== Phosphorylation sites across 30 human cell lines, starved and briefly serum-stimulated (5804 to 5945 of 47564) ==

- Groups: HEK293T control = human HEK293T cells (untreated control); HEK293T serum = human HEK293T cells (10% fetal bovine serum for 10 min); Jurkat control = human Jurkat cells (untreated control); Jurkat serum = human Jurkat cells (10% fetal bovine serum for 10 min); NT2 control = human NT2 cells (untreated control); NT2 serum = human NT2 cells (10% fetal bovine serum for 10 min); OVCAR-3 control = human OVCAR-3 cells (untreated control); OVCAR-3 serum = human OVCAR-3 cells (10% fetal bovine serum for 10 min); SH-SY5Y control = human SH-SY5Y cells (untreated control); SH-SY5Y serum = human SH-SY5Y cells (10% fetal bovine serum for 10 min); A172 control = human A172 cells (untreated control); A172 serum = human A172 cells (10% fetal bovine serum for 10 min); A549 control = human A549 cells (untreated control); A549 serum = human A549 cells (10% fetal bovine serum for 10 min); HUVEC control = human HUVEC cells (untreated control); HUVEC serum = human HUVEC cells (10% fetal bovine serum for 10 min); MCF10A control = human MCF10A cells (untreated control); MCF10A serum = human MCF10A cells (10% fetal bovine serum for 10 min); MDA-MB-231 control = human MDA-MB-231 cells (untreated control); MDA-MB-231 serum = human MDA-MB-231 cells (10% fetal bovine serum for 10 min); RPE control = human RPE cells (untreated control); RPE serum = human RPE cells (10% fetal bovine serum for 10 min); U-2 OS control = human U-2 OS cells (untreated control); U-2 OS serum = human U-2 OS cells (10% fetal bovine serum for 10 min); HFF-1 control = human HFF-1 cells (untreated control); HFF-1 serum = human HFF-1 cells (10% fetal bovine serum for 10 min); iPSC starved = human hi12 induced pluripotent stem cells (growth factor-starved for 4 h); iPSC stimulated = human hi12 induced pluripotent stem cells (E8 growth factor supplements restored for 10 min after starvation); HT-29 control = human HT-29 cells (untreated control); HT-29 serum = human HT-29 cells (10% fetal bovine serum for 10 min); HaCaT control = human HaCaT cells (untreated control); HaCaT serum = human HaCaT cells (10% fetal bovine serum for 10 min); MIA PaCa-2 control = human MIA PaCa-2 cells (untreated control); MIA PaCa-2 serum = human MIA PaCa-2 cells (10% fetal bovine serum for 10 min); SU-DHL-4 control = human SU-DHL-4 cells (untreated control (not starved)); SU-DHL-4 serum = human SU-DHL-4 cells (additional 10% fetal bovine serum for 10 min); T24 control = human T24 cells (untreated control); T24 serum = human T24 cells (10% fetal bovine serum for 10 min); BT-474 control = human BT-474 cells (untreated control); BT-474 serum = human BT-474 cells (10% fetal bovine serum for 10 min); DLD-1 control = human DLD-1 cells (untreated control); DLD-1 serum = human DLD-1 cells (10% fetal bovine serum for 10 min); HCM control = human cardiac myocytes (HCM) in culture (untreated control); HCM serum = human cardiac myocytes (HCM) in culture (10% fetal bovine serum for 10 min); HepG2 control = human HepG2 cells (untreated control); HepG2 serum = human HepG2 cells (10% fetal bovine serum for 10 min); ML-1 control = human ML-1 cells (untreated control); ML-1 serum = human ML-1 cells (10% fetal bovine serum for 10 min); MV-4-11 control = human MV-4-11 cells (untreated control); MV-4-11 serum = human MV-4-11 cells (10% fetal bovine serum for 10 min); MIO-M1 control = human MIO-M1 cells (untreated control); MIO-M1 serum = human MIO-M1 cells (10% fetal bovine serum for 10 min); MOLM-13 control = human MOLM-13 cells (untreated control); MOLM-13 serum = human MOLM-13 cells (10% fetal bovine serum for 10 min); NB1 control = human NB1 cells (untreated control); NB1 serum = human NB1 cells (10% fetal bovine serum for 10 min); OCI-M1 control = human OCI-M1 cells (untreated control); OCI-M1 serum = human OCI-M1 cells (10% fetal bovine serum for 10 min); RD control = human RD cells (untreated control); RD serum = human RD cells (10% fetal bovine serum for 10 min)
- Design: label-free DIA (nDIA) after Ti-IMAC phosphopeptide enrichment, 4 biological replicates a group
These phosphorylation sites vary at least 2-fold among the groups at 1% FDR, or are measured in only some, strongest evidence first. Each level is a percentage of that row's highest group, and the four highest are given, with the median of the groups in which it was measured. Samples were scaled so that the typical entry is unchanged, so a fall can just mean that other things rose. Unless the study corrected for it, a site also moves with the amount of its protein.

Transmembrane protein 237 (TMEM237 S205) [Q96Q45]: A172 control (100), NB1 control (82), A549 control (75), A172 serum (70), median of 50 (23); Protein regulator of cytokinesis 1 (PRC1 S265) [O43663]: HCM control (100), A172 control (96), A172 serum (86), A549 control (76), median of 34 (17); SNRPN upstream reading frame protein (SNURF S32) [Q9Y675]: iPSC stimulated (100), iPSC starved (79), HepG2 serum (58), NT2 serum (51), median of 46 (4); Beta-adrenergic receptor kinase 1 (GRK2 S670) [P25098]: MV-4-11 control (100), MV-4-11 serum (99), MOLM-13 control (64), SU-DHL-4 control (63), median of 56 (6); Rho guanine nucleotide exchange factor 2 (ARHGEF2 S172) [Q92974]: MIO-M1 serum (100), HCM control (83), HCM serum (79), SU-DHL-4 control (54), median of 56 (13); Disks large homolog 5 (DLG5 T1479) [Q8TDM6]: RPE serum (100), MCF10A serum (73), RPE control (58), MCF10A control (46), median of 36 (15); Jupiter microtubule associated homolog 2 (JPT2 S125) [Q9H910]: U-2 OS control (100), T24 serum (82), U-2 OS serum (79), iPSC stimulated (72), median of 44 (14); Inactive histone-lysine N-methyltransferase 2E (KMT2E S1444) [Q8IZD2]: ML-1 serum (100), SU-DHL-4 control (100), MIO-M1 serum (84), ML-1 control (79), median of 54 (15); A-kinase anchor protein 12 (AKAP12 S1226) [Q02952]: HCM serum (100), HCM control (98), HUVEC control (91), HUVEC serum (73), median of 32 (11); GAS2-like protein 1 (GAS2L1 S316) [Q99501]: MDA-MB-231 serum (100), RPE serum (93), MIO-M1 serum (93), HFF-1 control (92), median of 58 (16); SH3 and multiple ankyrin repeat domains protein 2 (SHANK2 S1709) [Q9UPX8]: BT-474 control (100), BT-474 serum (94), NB1 control (89), A549 control (88), median of 34 (5); Ras-related protein R-Ras (RRAS S201) [P10301]: HCM serum (100), A172 control (66), A172 serum (61), HCM control (55), median of 56 (9); Ubiquitin-associated protein 2-like (UBAP2L S605) [Q14157]: SH-SY5Y control (100), OVCAR-3 control (96), NT2 control (90), OVCAR-3 serum (82), median of 56 (24); Protein TANC1 (TANC1 S465) [Q9C0D5]: OCI-M1 serum (100), HCM serum (86), OCI-M1 control (72), NB1 serum (61), median of 52 (15); Zinc finger C3HC-type protein 1 (ZC3HC1 S329) [Q86WB0]: SU-DHL-4 control (100), NT2 control (92), SU-DHL-4 serum (86), MIA PaCa-2 serum (79), median of 40 (9); Histone-lysine N-methyltransferase 2D (KMT2D S3986) [O14686]: MCF10A control (100), HepG2 control (76), HepG2 serum (72), A549 control (69), median of 50 (36); RalBP1-associated Eps domain-containing protein 1 (REPS1 S475) [Q96D71]: Jurkat control (100), MV-4-11 control (84), MV-4-11 serum (77), HCM serum (70), median of 56 (7); Persulfide dioxygenase ETHE1, mitochondrial (ETHE1 S19) [O95571]: HFF-1 control (100), HFF-1 serum (88), RPE control (37), RPE serum (32), median of 48 (4); Cyclic AMP-dependent transcription factor ATF-2 (ATF2 S62) [P15336]: HCM control (100), HCM serum (42), HFF-1 control (37), ML-1 control (26), median of 40 (10); Ankyrin-2 (ANK2 S2250) [Q01484]: NB1 control (100), NB1 serum (89), OVCAR-3 control (18), OVCAR-3 serum (15), median of 16 (2); Polypyrimidine tract-binding protein 1 (PTBP1 S490) [P26599]: SU-DHL-4 control (100), MOLM-13 control (62), MOLM-13 serum (61), HUVEC serum (58), median of 46 (9); Cingulin (CGN S276) [Q9P2M7]: HEK293T serum (100), NT2 serum (89), HEK293T control (85), NT2 control (83), median of 28 (7); AF4/FMR2 family member 3 (AFF3 S755) [P51826]: MOLM-13 serum (100), MOLM-13 control (100), SU-DHL-4 control (58), MV-4-11 serum (53), median of 34 (15).
Cadherin-11 (CDH11 S714) [P55287]: HFF-1 serum (100), HFF-1 control (79), HCM serum (28), MIO-M1 serum (25), median of 30 (6); Alsin (ALS2 S1349) [Q96Q42]: HCM serum (100), HCM control (68), ML-1 serum (52), RD serum (49), median of 44 (11); Oxysterol-binding protein-related protein 9 (OSBPL9 S329) [Q96SU4]: MCF10A serum (100), A549 serum (97), OVCAR-3 serum (90), A549 control (78), median of 54 (29); Protein LSM14 homolog B (LSM14B S154) [Q9BX40]: NB1 control (100), NB1 serum (65), BT-474 serum (60), RD serum (53), median of 56 (16); FAST kinase domain-containing protein 4 (TBRG4 S553) [Q969Z0]: OCI-M1 serum (100), MIA PaCa-2 control (95), HepG2 control (91), OCI-M1 control (90), median of 60 (28); Trans-Golgi network integral membrane protein 2 (TGOLN2 S71) [O43493]: HFF-1 control (100), HCM control (71), T24 serum (70), HepG2 control (68), median of 46 (19); Supervillin (SVIL S270) [O95425]: HCM control (100), HCM serum (78), RPE control (60), RPE serum (49), median of 56 (7); NHS-like protein 2 (NHSL2 S770) [Q5HYW2]: ML-1 serum (100), HCM serum (80), HCM control (73), ML-1 control (51), median of 26 (7); E3 ubiquitin-protein ligase TRIM33 (TRIM33 S644) [Q9UPN9]: NB1 control (100), NB1 serum (99), HT-29 serum (77), MIA PaCa-2 serum (72), median of 56 (28); Discoidin, CUB and LCCL domain-containing protein 2 (DCBLD2 S724) [Q96PD2]: HCM control (100), T24 serum (72), RPE control (71), T24 control (68), median of 48 (17); Nuclear factor NF-kappa-B p105 subunit (NFKB1 S903) [P19838]: MCF10A control (100), MDA-MB-231 control (98), MCF10A serum (80), MDA-MB-231 serum (74), median of 58 (31); Histone deacetylase 5 (HDAC5 S498) [Q9UQL6]: NB1 serum (100), MIO-M1 serum (72), HCM serum (65), HCM control (42), median of 44 (17); MSL complex subunit 3 (MSL3 T405) [Q8N5Y2]: SH-SY5Y control (100), NT2 control (95), MIA PaCa-2 serum (87), SH-SY5Y serum (80), median of 60 (33); G-protein coupled receptor family C group 5 member C (GPRC5C T326) [Q9NQ84]: ML-1 serum (100), ML-1 control (98), A549 control (41), RPE serum (29), median of 28 (6); Histone H2B type 1-O (H2BC17 S65) [P23527]: SU-DHL-4 serum (100), SU-DHL-4 control (98), U-2 OS control (76), A172 control (67), median of 58 (15); Proline-rich protein 36 (PRR36 S1310) [Q9H6K5]: A172 serum (100), NB1 serum (76), NB1 control (66), A172 control (52), median of 22 (15); Rabenosyn-5 (RBSN T588) [Q9H1K0]: NB1 serum (100), HFF-1 serum (94), HCM serum (66), HUVEC serum (49), median of 50 (7); Nck-associated protein 5-like (NCKAP5L S735) [Q9HCH0]: HUVEC serum (100), OVCAR-3 control (77), HFF-1 control (72), HUVEC control (62), median of 44 (33); Guanine nucleotide-binding protein G(I)/G(S)/G(O) subunit gamma-12 (GNG12 S49) [Q9UBI6]: HUVEC serum (100), HUVEC control (94), HCM control (77), RPE control (69), median of 44 (6); Tensin-1 (TNS1 S1296) [Q9HBL0]: HCM serum (100), HUVEC serum (97), HUVEC control (94), HCM control (79), median of 18 (11); LIM domain-binding protein 1 (LDB1 T61) [Q86U70]: OCI-M1 control (100), OCI-M1 serum (96), NB1 serum (42), NB1 control (36), median of 54 (3); Nuclear receptor subfamily 1 group D member 2 (NR1D2 S242) [Q14995]: OVCAR-3 control (100), OVCAR-3 serum (71), T24 control (58), BT-474 control (58), median of 32 (15); Stromal interaction molecule 1 (STIM1 S595) [Q13586]: MIO-M1 control (100), MIO-M1 serum (85), HFF-1 serum (68), NB1 serum (63), median of 42 (15).
Kinesin-like protein KIF26B (KIF26B T1126) [Q2KJY2]: SH-SY5Y control (100), NB1 control (92), SH-SY5Y serum (91), NB1 serum (49), median of 16 (2); Inactive rhomboid protein 2 (RHBDF2 S325) [Q6PJF5]: A549 serum (100), A172 serum (92), MCF10A serum (83), HUVEC serum (74), median of 56 (12); Lipid droplet-regulating VLDL assembly factor AUP1 (AUP1 S288) [Q9Y679]: HCM serum (100), MDA-MB-231 serum (69), U-2 OS serum (64), MDA-MB-231 control (48), median of 58 (6); Interferon alpha/beta receptor 2 (IFNAR2 S384) [P48551]: MV-4-11 serum (100), MV-4-11 control (96), SU-DHL-4 control (59), SU-DHL-4 serum (58), median of 60 (9); Centrosomal protein of 55 kDa (CEP55 S425) [Q53EZ4]: A172 control (100), MDA-MB-231 control (92), Jurkat control (89), Jurkat serum (84), median of 46 (37); Calcineurin-binding protein cabin-1 (CABIN1 T2154) [Q9Y6J0]: Jurkat control (100), Jurkat serum (72), SU-DHL-4 serum (63), OVCAR-3 serum (59), median of 60 (8); Retinoblastoma-associated protein (RB1 T841) [P06400]: MDA-MB-231 control (100), iPSC starved (94), iPSC stimulated (77), SH-SY5Y control (77), median of 50 (40); ATP-dependent DNA helicase Q4 (RECQL4 S27) [O94761]: U-2 OS serum (100), MOLM-13 control (59), MOLM-13 serum (46), MIA PaCa-2 serum (41), median of 56 (3); Patatin-like phospholipase domain-containing protein 2 (PNPLA2 S428) [Q96AD5]: SU-DHL-4 control (100), SU-DHL-4 serum (98), HUVEC serum (71), HepG2 serum (64), median of 58 (8); Microtubule-associated serine/threonine-protein kinase 2 (MAST2 S1660) [Q6P0Q8]: HT-29 control (100), NT2 control (82), HEK293T control (64), MIA PaCa-2 control (62), median of 36 (8); Cell division cycle and apoptosis regulator protein 1 (CCAR1 T627) [Q8IX12]: HFF-1 control (100), HepG2 serum (96), HFF-1 serum (93), ML-1 serum (84), median of 60 (41); Junctional cadherin 5-associated protein (JCAD S185) [Q9P266]: HFF-1 control (100), HFF-1 serum (81), HUVEC serum (50), HUVEC control (42), median of 28 (8); SH3 and PX domain-containing protein 2A (SH3PXD2A S406) [Q5TCZ1]: HFF-1 control (100), U-2 OS control (44), RD control (32), U-2 OS serum (31), median of 52 (8); Uncharacterized protein C9orf40 (C9orf40 S69) [Q8IXQ3]: Jurkat serum (100), HEK293T control (95), NT2 control (95), MDA-MB-231 control (94), median of 60 (25); Apoptosis-stimulating of p53 protein 2 (TP53BP2 S737) [Q13625]: RPE serum (100), MDA-MB-231 serum (91), NT2 serum (79), U-2 OS serum (73), median of 56 (38); Dedicator of cytokinesis protein 4 (DOCK4 S1815) [Q8N1I0]: HUVEC control (100), HUVEC serum (83), T24 control (66), MDA-MB-231 control (56), median of 52 (6); Angiomotin-like protein 1 (AMOTL1 S809) [Q8IY63]: HCM control (100), HCM serum (76), HFF-1 control (56), RPE control (54), median of 48 (17); Enhancer of filamentation 1 (NEDD9 Y241) [Q14511]: HepG2 control (100), HepG2 serum (69), HUVEC control (22), HUVEC serum (17), median of 30 (4); Cordon-bleu protein-like 1 (COBLL1 S305) [Q53SF7]: A172 serum (100), HepG2 serum (67), HT-29 control (56), HepG2 control (50), median of 34 (6); Pleckstrin homology domain-containing family A member 4 (PLEKHA4 S164) [Q9H4M7]: HCM control (100), HCM serum (99), HFF-1 control (57), HFF-1 serum (53), median of 46 (18); Phosphoserine aminotransferase (PSAT1 S344) [Q9Y617]: iPSC stimulated (100), iPSC starved (100), DLD-1 serum (79), DLD-1 control (67), median of 52 (15); Microtubule-associated protein 2 (MAP2 T1254) [P11137]: HCM control (100), ML-1 control (68), HCM serum (67), NB1 control (64), median of 28 (5); Ecotropic viral integration site 5 protein homolog (EVI5 S689) [O60447]: HUVEC control (100), HUVEC serum (74), A172 control (74), A172 serum (64), median of 44 (21).
Myristoylated alanine-rich C-kinase substrate (MARCKS S145) [P29966]: HaCaT control (100), HaCaT serum (84), OVCAR-3 control (57), SH-SY5Y control (53), median of 50 (8); Protein AHNAK2 (AHNAK2 S4151) [Q8IVF2]: HCM control (100), HaCaT control (70), HaCaT serum (59), HCM serum (42), median of 30 (6); Enhancer of mRNA-decapping protein 4 (EDC4 S844) [Q6P2E9]: HaCaT control (100), MIA PaCa-2 control (89), HaCaT serum (82), MIA PaCa-2 serum (75), median of 60 (5); Intersectin-1 (ITSN1 S315) [Q15811]: HUVEC control (100), HFF-1 serum (85), HFF-1 control (84), HUVEC serum (70), median of 58 (15); Transcription factor Gibbin (AHDC1 S1187) [Q5TGY3]: MIO-M1 serum (100), ML-1 serum (88), HCM serum (71), RPE serum (54), median of 58 (6); Transmembrane protein 94 (TMEM94 S1354) [Q12767]: HFF-1 control (100), HUVEC serum (78), HT-29 control (75), HUVEC control (73), median of 54 (24); Serine/threonine-protein kinase SMG1 (SMG1 T3573) [Q96Q15]: NT2 control (100), HepG2 control (97), HaCaT control (92), SH-SY5Y control (91), median of 58 (31); Protein WWC2 (WWC2 S269) [Q6AWC2]: ML-1 control (100), ML-1 serum (71), MIO-M1 control (59), RD control (52), median of 40 (11); Maternal embryonic leucine zipper kinase (MELK S336) [Q14680]: MIO-M1 serum (100), OVCAR-3 serum (79), DLD-1 serum (47), OVCAR-3 control (41), median of 42 (16); Neuroblast differentiation-associated protein AHNAK (AHNAK S1138) [Q09666]: HCM control (100), HFF-1 control (92), HaCaT control (78), HaCaT serum (44), median of 20 (10); Phosphatidylinositol-3,5-bisphosphate 3-phosphatase MTMR14 (MTMR14 S415) [Q8NCE2]: SU-DHL-4 control (100), SU-DHL-4 serum (84), MV-4-11 control (82), RPE control (80), median of 40 (13); Neuron navigator 2 (NAV2 S1549) [Q8IVL1]: RD serum (100), OVCAR-3 serum (80), ML-1 serum (70), RD control (60), median of 30 (10); Nuclear factor of activated T-cells, cytoplasmic 4 (NFATC4 S289) [Q14934]: HFF-1 control (100), HFF-1 serum (92), HCM serum (37), HCM control (36), median of 42 (7); Vacuolar fusion protein MON1 homolog A (MON1A S188) [Q86VX9]: MCF10A serum (100), HCM serum (86), HCM control (41), HUVEC serum (37), median of 60 (5); Proliferation marker protein Ki-67 (MKI67 S584) [P46013]: SU-DHL-4 control (100), DLD-1 control (94), DLD-1 serum (88), SU-DHL-4 serum (83), median of 60 (37); Cyclin-dependent kinase 6 (CDK6 T49) [Q00534]: OCI-M1 control (100), OCI-M1 serum (80), MOLM-13 serum (1), MOLM-13 control (<1), median of 16 (<1); F-box only protein 42 (FBXO42 S587) [Q6P3S6]: HUVEC control (100), HUVEC serum (84), ML-1 control (82), HEK293T control (72), median of 42 (29); Hormonally up-regulated neu tumor-associated kinase (HUNK S585) [P57058]: OVCAR-3 control (100), OVCAR-3 serum (79), SH-SY5Y control (67), SH-SY5Y serum (58), median of 22 (20); Holliday junction recognition protein (HJURP S642) [Q8NCD3]: OCI-M1 control (100), Jurkat control (93), OCI-M1 serum (91), NT2 control (84), median of 46 (40); Signal-induced proliferation-associated protein 1 (SIPA1 S559) [Q96FS4]: MV-4-11 control (100), MV-4-11 serum (71), HUVEC serum (34), SU-DHL-4 control (32), median of 28 (8); Lysophosphatidic acid receptor 1 (LPAR1 S358) [Q92633]: HFF-1 serum (100), RPE serum (37), T24 control (34), HFF-1 control (26), median of 22 (4); Hyccin (HYCC1 S321) [Q9BYI3]: HFF-1 serum (100), HFF-1 control (84), HCM serum (83), HCM control (71), median of 54 (10); 28S rRNA (cytosine(4447)-C(5))-methyltransferase (NOP2 T603) [P46087]: HepG2 serum (100), MIA PaCa-2 serum (95), HepG2 control (93), HaCaT serum (91), median of 44 (32).
DENN domain-containing protein 4C (DENND4C S1337) [Q5VZ89]: HCM serum (100), HFF-1 serum (92), DLD-1 serum (74), HT-29 serum (71), median of 56 (23); Nik-related protein kinase (NRK S788) [Q7Z2Y5]: NT2 control (100), NT2 serum (97), ML-1 control (83), iPSC stimulated (79), median of 14 (46); Ataxin-2-like protein (ATXN2L S680) [Q8WWM7]: RD control (100), T24 control (86), HUVEC serum (74), SH-SY5Y control (72), median of 56 (42); Microtubule-associated protein 1A (MAP1A S1654) [P78559]: A172 serum (100), A172 control (86), HFF-1 serum (67), HFF-1 control (67), median of 44 (10); LIM domain only protein 7 (LMO7 S1493) [Q8WWI1]: HFF-1 serum (100), HFF-1 control (54), A172 serum (46), RPE serum (43), median of 60 (6); Nuclear mitotic apparatus protein 1 (NUMA1 S1789) [Q14980]: OCI-M1 control (100), OCI-M1 serum (89), MV-4-11 control (67), MV-4-11 serum (52), median of 22 (7); Large ribosomal subunit protein uL15 (RPL27A S68) [P46776]: MOLM-13 serum (100), MOLM-13 control (92), SU-DHL-4 control (29), SU-DHL-4 serum (24), median of 48 (4); 182 kDa tankyrase-1-binding protein (TNKS1BP1 S836) [Q9C0C2]: MCF10A serum (100), HaCaT serum (88), A172 serum (85), U-2 OS serum (81), median of 60 (20); Methyltransferase-like protein 22 (METTL22 S132) [Q9BUU2]: HCM serum (100), HCM control (80), BT-474 serum (67), HUVEC control (67), median of 52 (28); NEDD4-binding protein 2 (N4BP2 S626) [Q86UW6]: MOLM-13 control (100), MV-4-11 control (91), MV-4-11 serum (84), HepG2 serum (75), median of 32 (7); E3 ubiquitin-protein ligase NEDD4-like (NEDD4L S449) [Q96PU5]: MDA-MB-231 control (100), BT-474 control (63), BT-474 serum (61), MDA-MB-231 serum (49), median of 32 (6); Oxaloacetate tautomerase FAHD1, mitochondrial (FAHD1 S37) [Q6P587]: HepG2 control (100), HepG2 serum (98), HUVEC control (71), HUVEC serum (60), median of 32 (16); Ras GTPase-activating protein 4B (RASA4B S760) [C9J798]: U-2 OS serum (100), NB1 serum (96), NB1 control (72), U-2 OS control (61), median of 30 (14); Serine/threonine-protein kinase N2 (PKN2 S310) [Q16513]: HFF-1 serum (100), HCM serum (85), ML-1 serum (80), RPE serum (44), median of 58 (11); Transcription factor 4 (TCF4 S140) [P15884]: SH-SY5Y control (100), SH-SY5Y serum (48), OCI-M1 serum (36), iPSC stimulated (33), median of 34 (5); Poly(ADP-ribose) glycohydrolase (PARG S375) [Q86W56]: SH-SY5Y control (100), HEK293T control (76), SH-SY5Y serum (71), NT2 serum (65), median of 54 (7); MAP7 domain-containing protein 1 (MAP7D1 S548) [Q3KQU3]: RPE control (100), A172 serum (92), A172 control (72), ML-1 control (70), median of 58 (23); S-adenosylmethionine synthase isoform type-2 (MAT2A S384) [P31153]: MIO-M1 serum (100), SU-DHL-4 serum (99), SU-DHL-4 control (59), A172 serum (39), median of 58 (13); Teashirt homolog 1 (TSHZ1 S765) [Q6ZSZ6]: HFF-1 serum (100), HFF-1 control (50), HCM serum (17), MV-4-11 serum (13), median of 52 (4); T-complex protein 11-like protein 2 (TCP11L2 S55) [Q8N4U5]: HFF-1 serum (100), T24 serum (88), HaCaT serum (87), RPE serum (54), median of 30 (19); Sentrin-specific protease 7 (SENP7 S11) [Q9BQF6]: SU-DHL-4 serum (100), SU-DHL-4 control (99), MV-4-11 control (98), MV-4-11 serum (86), median of 58 (19); Serine/threonine-protein kinase MARK1 (MARK1 S475) [Q9P0L2]: NB1 control (100), SH-SY5Y control (93), SH-SY5Y serum (72), HaCaT control (46), median of 38 (10); 40S small subunit processome assembly factor 1 (FSAF1 S279) [Q8NDD1]: HEK293T control (100), HEK293T serum (92), MOLM-13 serum (89), Jurkat serum (82), median of 40 (10).
Scm-like with four MBT domains protein 1 (SFMBT1 S775) [Q9UHJ3]: SU-DHL-4 control (100), HEK293T control (69), SU-DHL-4 serum (67), Jurkat control (62), median of 54 (15); CLIP-associating protein 2 (CLASP2 S489) [O75122]: MOLM-13 serum (100), RD serum (99), SH-SY5Y serum (94), SH-SY5Y control (93), median of 58 (36); Protein PRRC2A (PRRC2A S456) [P48634]: MIA PaCa-2 serum (100), MDA-MB-231 serum (99), MCF10A serum (84), ML-1 serum (83), median of 60 (19); Target of EGR1 protein 1 (TOE1 S428) [Q96GM8]: HaCaT control (100), HaCaT serum (94), ML-1 serum (87), ML-1 control (83), median of 50 (37); Protein polybromo-1 (PBRM1 S39) [Q86U86]: MV-4-11 serum (100), HepG2 serum (97), MIO-M1 serum (91), MV-4-11 control (73), median of 58 (7); Phospholipid-transporting ATPase VD (ATP10D S613) [Q9P241]: SU-DHL-4 control (100), SU-DHL-4 serum (90), MCF10A control (15), MCF10A serum (11), median of 30 (2); Insulin receptor substrate 1 (IRS1 S348) [P35568]: HFF-1 control (100), HCM control (50), MDA-MB-231 control (49), HT-29 control (42), median of 52 (15); RNA exonuclease 4 (REXO4 S419) [Q9GZR2]: Jurkat serum (100), OCI-M1 control (89), OCI-M1 serum (87), Jurkat control (46), median of 48 (5); GRB2-associated-binding protein 2 (GAB2 Y476) [Q9UQC2]: HFF-1 control (100), MV-4-11 serum (64), OCI-M1 serum (62), MV-4-11 control (61), median of 30 (22); Histone-lysine N-methyltransferase, H3 lysine-79 specific (DOT1L S1246) [Q8TEK3]: MOLM-13 serum (100), MOLM-13 control (90), MV-4-11 control (68), MV-4-11 serum (67), median of 50 (8); Protein Shroom2 (SHROOM2 S413) [Q13796]: HUVEC control (100), BT-474 serum (97), BT-474 control (93), HUVEC serum (74), median of 26 (28); RELT-like protein 1 (RELL1 S247) [Q8IUW5]: HUVEC serum (100), OVCAR-3 serum (71), HUVEC control (67), OVCAR-3 control (51), median of 28 (12); Ran-binding protein 10 (RANBP10 S365) [Q6VN20]: HepG2 control (100), HUVEC control (89), HepG2 serum (88), HFF-1 control (85), median of 56 (33); RAB11-binding protein RELCH (RELCH S54) [Q9P260]: MDA-MB-231 serum (100), MDA-MB-231 control (82), RD control (64), MIO-M1 control (57), median of 54 (17); Serine/threonine-protein kinase SMG1 (SMG1 S3570) [Q96Q15]: NT2 control (100), HepG2 control (97), HaCaT control (92), SH-SY5Y control (91), median of 58 (31); Proliferation marker protein Ki-67 (MKI67 S1571) [P46013]: HaCaT serum (100), OVCAR-3 control (89), HaCaT control (88), DLD-1 control (86), median of 58 (36); Protein FAM83F (FAM83F S4) [Q8NEG4]: MCF10A control (100), MCF10A serum (97), iPSC stimulated (53), HaCaT control (48), median of 14 (31); Death-associated protein kinase 1 (DAPK1 S762) [P53355]: RPE control (100), RD control (56), RD serum (41), A172 control (32), median of 32 (5); FERM domain-containing protein 4A (FRMD4A T674) [Q9P2Q2]: HCM control (100), HCM serum (75), HUVEC serum (54), A172 serum (53), median of 36 (7); Transcriptional repressor NF-X1 (NFX1 S123) [Q12986]: HCM control (100), HCM serum (85), BT-474 control (53), HFF-1 serum (47), median of 56 (5); Protein MTSS 2 (MTSS2 S441) [Q765P7]: MIO-M1 serum (100), MIO-M1 control (99), A172 serum (70), A172 control (62), median of 40 (8); Dedicator of cytokinesis protein 1 (DOCK1 T1767) [Q14185]: HCM serum (100), HFF-1 serum (88), RPE serum (40), T24 serum (37), median of 44 (6); Signal-induced proliferation-associated 1-like protein 2 (SIPA1L2 S1478) [Q9P2F8]: NT2 control (100), OVCAR-3 control (91), NT2 serum (91), ML-1 control (84), median of 48 (17).
Protein kintoun (DNAAF2 S240) [Q9NVR5]: MIA PaCa-2 control (100), OVCAR-3 control (92), OVCAR-3 serum (92), MIA PaCa-2 serum (60), median of 56 (4); Actin filament-associated protein 1-like 1 (AFAP1L1 S329) [Q8TED9]: HUVEC control (100), T24 control (90), HUVEC serum (81), T24 serum (47), median of 26 (6); Dapper homolog 3 (DACT3 S165) [Q96B18]: HFF-1 serum (100), HCM serum (87), MIO-M1 serum (77), HFF-1 control (67), median of 28 (10); Pleckstrin homology domain-containing family N member 1 (PLEKHN1 S559) [Q494U1]: RPE control (100), MCF10A control (83), RPE serum (81), HFF-1 control (80), median of 52 (40).